# Trypanosoma cruzi CL Brener proteome across epimastigote, intracellular amastigote and trypomastigote stages (1 to 119 of 239)

Trypanosoma cruzi, the agent of Chagas disease, changes form through its life cycle. Epimastigotes divide in the insect vector's gut, amastigotes replicate inside mammalian host cells, and trypomastigotes are the non-dividing forms that spread infection. Whole parasites of the CL Brener clone from each of these three stages were profiled as a reference for work on slow-growing or dormant 'persister' parasites. Amastigotes came from infected cultures of human cells, and human proteins were removed from the analysis.

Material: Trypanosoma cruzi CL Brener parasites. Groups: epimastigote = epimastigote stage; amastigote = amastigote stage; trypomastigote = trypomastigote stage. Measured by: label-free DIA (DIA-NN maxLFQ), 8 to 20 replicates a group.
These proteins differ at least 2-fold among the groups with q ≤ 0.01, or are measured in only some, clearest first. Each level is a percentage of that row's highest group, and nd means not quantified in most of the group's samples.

  Tc00.1047053511291.40 (Protein kinase, putative) [Q4DC42] | epimastigote = <1, amastigote = 100, trypomastigote = nd
  Tc00.1047053505051.10 (RING-type domain-containing protein) [Q4CPI2] | epimastigote = <1, amastigote = 40, trypomastigote = 100
  Tc00.1047053506529.590 (WW domain-containing protein) [Q4E5M3] | epimastigote = 1, amastigote = 100, trypomastigote = nd
  Tc00.1047053508209.120 (10 kDa heat shock protein, putative) [Q4DFA8] | epimastigote = 2, amastigote = 100, trypomastigote = 63
  Tc00.1047053503925.10 (Uncharacterized protein) [Q4DAR0] | epimastigote = 2, amastigote = 40, trypomastigote = 100
  Tc00.1047053510823.40 (Uncharacterized protein) [Q4D994] | epimastigote = 3, amastigote = 40, trypomastigote = 100
  Tc00.1047053508641.220 (Hexosyltransferase) [Q4DZH3] | epimastigote = 2, amastigote = 40, trypomastigote = 100
  Tc00.1047053507447.19 (Microtubule-associated protein, putative) [Q4CMT2] | epimastigote = 1, amastigote = 100, trypomastigote = 10
  Tc00.1047053510477.100 (Mucin-associated surface protein (MASP), putative) [Q4D951] | epimastigote = 3, amastigote = 46, trypomastigote = 100
  Tc00.1047053509003.30 (Calpain-like cysteine peptidase, putative) [Q4CW64] | epimastigote = 100, amastigote = 3, trypomastigote = 47
  Tc00.1047053507153.30 (Dispersed gene family protein 1 (DGF-1), putative) [Q4D375] | epimastigote = 2, amastigote = 48, trypomastigote = 100
  Tc00.1047053511353.50 (Uncharacterized protein) [Q4CZM7] | epimastigote = 4, amastigote = 54, trypomastigote = 100
  Tc00.1047053507099.80 (ABC transporter, putative) [Q4DSH1] | epimastigote = 4, amastigote = 100, trypomastigote = nd
  Tc00.1047053506563.210 (Calpain-like cysteine peptidase, putative) [Q4DQN5] | epimastigote = 100, amastigote = 4, trypomastigote = 79
  Tc00.1047053510187.30 (Tyrosine aminotransferase) [Q4E4E7] | epimastigote = 100, amastigote = 2, trypomastigote = 83
  Tc00.1047053506811.150 (RING-type domain-containing protein) [Q4DV02] | epimastigote = 4, amastigote = 43, trypomastigote = 100
  Tc00.1047053508999.190 (Calpain-like cysteine peptidase, putative) [Q4E0D8] | epimastigote = 100, amastigote = 4, trypomastigote = 43
  Tc00.1047053511439.40 (Uncharacterized protein) [Q4DAP5] | epimastigote = 78, amastigote = 4, trypomastigote = 100
  Tc00.1047053508577.70 (PH domain-containing protein) [Q4DPC5] | epimastigote = 4, amastigote = 34, trypomastigote = 100
  Tc00.1047053510519.10 (Uncharacterized protein) [Q4DEB6] | epimastigote = 4, amastigote = 100, trypomastigote = nd
  Tc00.1047053504213.80 (Threonine synthase, putative) [Q4DIK8] | epimastigote = 4, amastigote = 100, trypomastigote = 12
  Tc00.1047053510171.10 (Trans-sialidase, putative) [Q4CLN5] | epimastigote = 6, amastigote = 100, trypomastigote = nd
  Tc00.1047053506171.60 (Trans-sialidase, putative) [Q4D5B9] | epimastigote = 3, amastigote = 100, trypomastigote = 41
  Tc00.1047053509769.30 (Metal ion binding protein) [Q4DKV3] | epimastigote = 4, amastigote = 48, trypomastigote = 100
  Tc00.1047053510127.60 (Rhodanese domain-containing protein) [Q4D7A8] | epimastigote = 8, amastigote = 100, trypomastigote = nd
  Tc00.1047053510635.40 (Uncharacterized protein) [Q4D231] | epimastigote = 6, amastigote = 100, trypomastigote = 37
  Tc00.1047053510733.50 (Uncharacterized protein) [Q4D442] | epimastigote = 5, amastigote = 100, trypomastigote = 59
  Tc00.1047053503833.50 (Uncharacterized protein) [Q4CUH2] | epimastigote = 7, amastigote = 100, trypomastigote = 37
  Tc00.1047053511323.40 (Histone H2A) [Q4CY73] | epimastigote = 9, amastigote = 100, trypomastigote = 55
  Tc00.1047053510911.20 (Uncharacterized protein) [Q4CZF3] | epimastigote = 6, amastigote = nd, trypomastigote = 100
  Tc00.1047053506921.20 (Uncharacterized protein) [Q4CQF6] | epimastigote = 6, amastigote = nd, trypomastigote = 100
  Tc00.1047053510101.30 (60S ribosomal protein L28, putative) [Q4E3Q5] | epimastigote = 5, amastigote = 100, trypomastigote = 53
  Tc00.1047053508719.70 (Flagellum targeting protein kharon1) [Q4D3F7] | epimastigote = 8, amastigote = 100, trypomastigote = 69
  Tc00.1047053506753.230 (Uncharacterized protein) [Q4DLW7] | epimastigote = 5, amastigote = 60, trypomastigote = 100
  Tc00.1047053430605.10 (Uncharacterized protein) [Q4CUL2] | epimastigote = 6, amastigote = 100, trypomastigote = nd
  Tc00.1047053510317.40 (Doublecortin domain-containing protein) [Q4CY52] | epimastigote = 7, amastigote = 100, trypomastigote = nd
  Tc00.1047053505939.70 (FHA domain-containing protein) [Q4D6K5] | epimastigote = 6, amastigote = 100, trypomastigote = nd
  Tc00.1047053508589.30 (Retrotransposon hot spot (RHS) protein, putative) [Q4D3Z2] | epimastigote = 100, amastigote = 10, trypomastigote = 48
  Tc00.1047053510945.70 (aspartate transaminase) [Q4D1Q4] | epimastigote = 100, amastigote = 6, trypomastigote = 64
  Tc00.1047053506725.20 (Uncharacterized protein) [Q4D965] | epimastigote = 8, amastigote = 100, trypomastigote = 50
  Tc00.1047053506129.30 (Trans-sialidase, putative) [Q4DFT6] | epimastigote = 20, amastigote = 100, trypomastigote = 6
  Tc00.1047053508355.260 (60S acidic ribosomal protein P0) [Q4E3A3] | epimastigote = 8, amastigote = 100, trypomastigote = 82
  Tc00.1047053506791.50 (DUF4139 domain-containing protein) [Q4DCX1] | epimastigote = 100, amastigote = 12, trypomastigote = 61
  Tc00.1047053509167.140 (RNA-binding protein 42 (RNA-binding motif protein 42)) [Q4DQQ3] | epimastigote = 7, amastigote = 100, trypomastigote = 76
  Tc00.1047053510357.80 (Uncharacterized protein) [Q4DBV6] | epimastigote = 11, amastigote = 100, trypomastigote = 82
  Tc00.1047053507107.40 (Enoyl-CoA delta isomerase 1, mitochondrial) [Q4CRI1] | epimastigote = 7, amastigote = 100, trypomastigote = 62
  Tc00.1047053508727.60 (RanBD1 domain-containing protein) [Q4CWH5] | epimastigote = 9, amastigote = 100, trypomastigote = 58
  Tc00.1047053506195.120 (Alpha-mannosidase) [Q4DXL4] | epimastigote = 100, amastigote = 9, trypomastigote = 76
  Tc00.1047053511283.210 (Uncharacterized protein) [Q4E2T8] | epimastigote = 10, amastigote = 100, trypomastigote = nd
  Tc00.1047053510839.20 (Uncharacterized protein) [Q4CN95] | epimastigote = 10, amastigote = 100, trypomastigote = nd
  Tc00.1047053511269.50 (Protein kinase A catalytic subunit, putative) [Q4D4Z9] | epimastigote = 11, amastigote = 100, trypomastigote = nd
  Tc00.1047053507041.120 (Variant-surface-glycoprotein phospholipase C, putative) [Q4DBJ1] | epimastigote = 13, amastigote = 100, trypomastigote = nd
  Tc00.1047053510901.80 (Uncharacterized protein) [Q4DXC7] | epimastigote = 7, amastigote = 18, trypomastigote = 100
  Tc00.1047053504019.3 (Uncharacterized protein) [Q4CT56] | epimastigote = 33, amastigote = 100, trypomastigote = 10
  Tc00.1047053503923.20 (Thioredoxin domain-containing protein) [Q4CYR7] | epimastigote = 100, amastigote = 12, trypomastigote = 73
  Tc00.1047053506469.148 (Uncharacterized protein) [Q4D9D4] | epimastigote = 8, amastigote = 100, trypomastigote = 58
  Tc00.1047053511807.190 (Uncharacterized protein) [Q4E1C6] | epimastigote = 10, amastigote = 66, trypomastigote = 100
  Tc00.1047053510167.10 (Phosphatidylinositol 3-kinase 2, putative) [Q4CUM7] | epimastigote = 9, amastigote = 61, trypomastigote = 100
  Tc00.1047053506989.30 (ABC transporter, putative) [Q4DWA3] | epimastigote = 12, amastigote = 100, trypomastigote = nd
  Tc00.1047053504797.50 (Enkurin domain-containing protein) [Q4DJ24] | epimastigote = 10, amastigote = 100, trypomastigote = nd
  Tc00.1047053511671.60 (Surface antigen 2 (CA-2), putative) [Q4DGM0] | epimastigote = 8, amastigote = 100, trypomastigote = 95
  Tc00.1047053508139.20 (Dispersed gene family protein 1 (DGF-1), putative) [Q4E1F3] | epimastigote = 9, amastigote = 100, trypomastigote = nd
  Tc00.1047053506943.50 (Glyceraldehyde-3-phosphate dehydrogenase) [Q4DCN9] | epimastigote = 9, amastigote = 100, trypomastigote = 73
  Tc00.1047053506715.50 (V-SNARE coiled-coil homology domain-containing protein) [Q4CUR8] | epimastigote = 12, amastigote = 62, trypomastigote = 100
  Tc00.1047053503847.20 (Myosin heavy chain, putative) [Q4D6S9] | epimastigote = 8, amastigote = 100, trypomastigote = nd
  Tc00.1047053510029.30 (CNH domain-containing protein) [Q4CWE0] | epimastigote = 10, amastigote = nd, trypomastigote = 100
  Tc00.1047053506635.120 (Kinesin-like protein) [Q4DIP9] | epimastigote = 9, amastigote = 100, trypomastigote = 48
  Tc00.1047053510351.90 (Dihydrolipoamide acetyltransferase component of pyruvate dehydrogenase complex) [Q4D8Z1] | epimastigote = 58, amastigote = 12, trypomastigote = 100
  Tc00.1047053507803.40 (Uncharacterized protein) [Q4D6G1] | epimastigote = 10, amastigote = 100, trypomastigote = nd
  Tc00.1047053510303.200 (glutamine--fructose-6-phosphate transaminase (isomerizing)) [Q4DZ02] | epimastigote = 100, amastigote = 14, trypomastigote = 89
  Tc00.1047053506925.30 (Raptor N-terminal CASPase-like domain-containing protein) [Q4E4P6] | epimastigote = 10, amastigote = 37, trypomastigote = 100
  Tc00.1047053509647.190 (Uncharacterized protein) [Q4DP99] | epimastigote = 10, amastigote = 100, trypomastigote = nd
  Tc00.1047053511311.70 (Non-specific serine/threonine protein kinase) [Q4DLE0] | epimastigote = 10, amastigote = nd, trypomastigote = 100
  Tc00.1047053509471.10 (Leucine zipper transcription factor-like protein 1) [Q4CZH9] | epimastigote = 14, amastigote = 70, trypomastigote = 100
  Tc00.1047053506853.40 (Cytochrome b5 domain-containing protein 1) [Q4D185] | epimastigote = 100, amastigote = 12, trypomastigote = 59
  Tc00.1047053506543.30 (D-alanyl-glycyl endopeptidase-like protein) [Q4D7T2] | epimastigote = 100, amastigote = 15, trypomastigote = 74
  Tc00.1047053510611.79 (DUF4139 domain-containing protein) [Q4D8D7] | epimastigote = 99, amastigote = 11, trypomastigote = 100
  Tc00.1047053506835.90 (Dynein heavy chain region D6 P-loop domain-containing protein) [Q4DGP6] | epimastigote = 14, amastigote = 100, trypomastigote = nd
  Tc00.1047053425969.5 (Autophagy-related protein 27) [Q4CLH9] | epimastigote = 11, amastigote = 55, trypomastigote = 100
  Tc00.1047053510181.9 (Myo-inositol-1-phosphate synthase, putative) [Q4DDJ2] | epimastigote = 25, amastigote = 100, trypomastigote = 12
  Tc00.1047053509767.215 (Vesicle transport v-SNARE 11, putative) [Q4DSB3] | epimastigote = 13, amastigote = 100, trypomastigote = nd
  Tc00.1047053506755.110 (Amino acid aldolase) [Q4DWK5] | epimastigote = 100, amastigote = 15, trypomastigote = 92
  Tc00.1047053511909.70 (UBA domain-containing protein) [Q4D4W8] | epimastigote = 12, amastigote = 100, trypomastigote = nd
  Tc00.1047053509167.160 (Uncharacterized protein) [Q4DQQ1] | epimastigote = 12, amastigote = 47, trypomastigote = 100
  Tc00.1047053506211.150 (Polyprenyl synthase, putative) [Q4DYK3] | epimastigote = 13, amastigote = 100, trypomastigote = nd
  Tc00.1047053506155.20 (VHS domain-containing protein) [Q4DFG7] | epimastigote = 18, amastigote = 76, trypomastigote = 100
  Tc00.1047053503521.50 (UTP--glucose-1-phosphate uridylyltransferase) [Q4D297] | epimastigote = 66, amastigote = 12, trypomastigote = 100
  Tc00.1047053509683.80 (Adenylosuccinate synthetase 1) [Q4DLT6] | epimastigote = 100, amastigote = 15, trypomastigote = 90
  Tc00.1047053506407.100 (Uncharacterized protein) [Q4DCV3] | epimastigote = 14, amastigote = 100, trypomastigote = 37
  Tc00.1047053511909.50 (Thioredoxin-like fold domain-containing protein) [Q4D4X0] | epimastigote = 100, amastigote = 13, trypomastigote = 76
  Tc00.1047053510091.100 (Uncharacterized protein) [Q4DB89] | epimastigote = 13, amastigote = 100, trypomastigote = nd
  Tc00.1047053509827.20 (Uncharacterized protein) [Q4CP47] | epimastigote = 16, amastigote = 100, trypomastigote = nd
  Tc00.1047053507609.60 (Inositol-3-phosphate synthase) [Q4DFC2] | epimastigote = 28, amastigote = 100, trypomastigote = 14
  Tc00.1047053509837.10 (Uncharacterized protein) [Q4CVB2] | epimastigote = 14, amastigote = 73, trypomastigote = 100
  Tc00.1047053507297.30 (Metacaspase, putative) [Q4CQ33] | epimastigote = 20, amastigote = 100, trypomastigote = nd
  Tc00.1047053507053.40 (Uncharacterized protein) [Q4DTK1] | epimastigote = 100, amastigote = 17, trypomastigote = 25
  Tc00.1047053504153.180 (UDP-N-acetylglucosamine diphosphorylase) [Q4E2R5] | epimastigote = 100, amastigote = 13, trypomastigote = 70
  Tc00.1047053506883.90 (Uncharacterized protein) [Q4D563] | epimastigote = 16, amastigote = 100, trypomastigote = nd
  Tc00.1047053510661.250 (plant cystathionine gamma-synthase) [Q4DUG8] | epimastigote = 100, amastigote = 13, trypomastigote = 91
  Tc00.1047053511277.270 (C-CAP/cofactor C-like domain-containing protein) [Q4E5G7] | epimastigote = 13, amastigote = 100, trypomastigote = 45
  Tc00.1047053511353.30 (Sugar phosphate transporter domain-containing protein) [Q4CZN0] | epimastigote = 15, amastigote = 100, trypomastigote = nd
  Tc00.1047053506401.320 (60S ribosomal protein L7a) [Q4E3R2] | epimastigote = 100, amastigote = 39, trypomastigote = 21
  Tc00.1047053508737.70 (Fatty acid desaturase, putative) [Q4DTH7] | epimastigote = 100, amastigote = 15, trypomastigote = 84
  Tc00.1047053462545.9 (Dispersed gene family protein 1 (DGF-1), putative) [Q4CL77] | epimastigote = 14, amastigote = 100, trypomastigote = nd
  Tc00.1047053510187.290 (RNA helicase) [Q4E4C2] | epimastigote = 100, amastigote = 23, trypomastigote = 16
  Tc00.1047053508387.160 (Phosphatidylinositol 4-phosphate 5-kinase) [Q4DQ83] | epimastigote = 100, amastigote = 14, trypomastigote = 67
  Tc00.1047053506529.430 (Alanine aminotransferase, putative) [Q4E5N8] | epimastigote = 80, amastigote = 17, trypomastigote = 100
  Tc00.1047053506825.190 (Uncharacterized protein) [Q4DZE4] | epimastigote = 22, amastigote = 100, trypomastigote = 16
  Tc00.1047053511037.40 (PSP1 C-terminal domain-containing protein) [Q4CVP9] | epimastigote = 18, amastigote = 100, trypomastigote = nd
  Tc00.1047053510431.240 (Trichohyalin) [Q4DXX0] | epimastigote = 15, amastigote = 100, trypomastigote = nd
  Tc00.1047053510647.30 (Tryptophan--tRNA ligase, cytoplasmic) [Q4CTS7] | epimastigote = 17, amastigote = 100, trypomastigote = 55
  Tc00.1047053506789.270 (C2HC/C3H-type domain-containing protein) [Q4DZW2] | epimastigote = 16, amastigote = 100, trypomastigote = 66
  Tc00.1047053509965.330 (DUF4139 domain-containing protein) [Q4E0S8] | epimastigote = 100, amastigote = 15, trypomastigote = 69
  Tc00.1047053510293.20 (Cytosolic factor SEC14, putative) [Q4CXN2] | epimastigote = 100, amastigote = 18, trypomastigote = 78
  Tc00.1047053504153.280 (Uncharacterized protein) [Q4E2Q5] | epimastigote = 22, amastigote = 72, trypomastigote = 100
  Tc00.1047053510735.9 (Uncharacterized protein) [Q4D3X3] | epimastigote = 100, amastigote = 16, trypomastigote = nd
  Tc00.1047053503479.40 (Flagellar attachment zone protein 1 conserved domain-containing protein) [Q4D6Z3] | epimastigote = 16, amastigote = 100, trypomastigote = nd
  Tc00.1047053504105.140 (phosphopyruvate hydratase) [Q4DZ98] | epimastigote = 15, amastigote = 100, trypomastigote = 85
  Tc00.1047053508827.70 (40S ribosomal protein S17, putative) [Q4DK40] | epimastigote = 18, amastigote = 100, trypomastigote = 53

Surface-coat families typical of the infective stage, a mucin-associated surface protein (MASP) and a DGF-1 member, peak in trypomastigotes. Several calpain-like cysteine peptidases and tyrosine aminotransferase peak in epimastigotes, in line with the amino-acid-driven metabolism of the insect form. Individual trans-sialidase family members peak in different stages, and many of the stage-biased rows are uncharacterized proteins.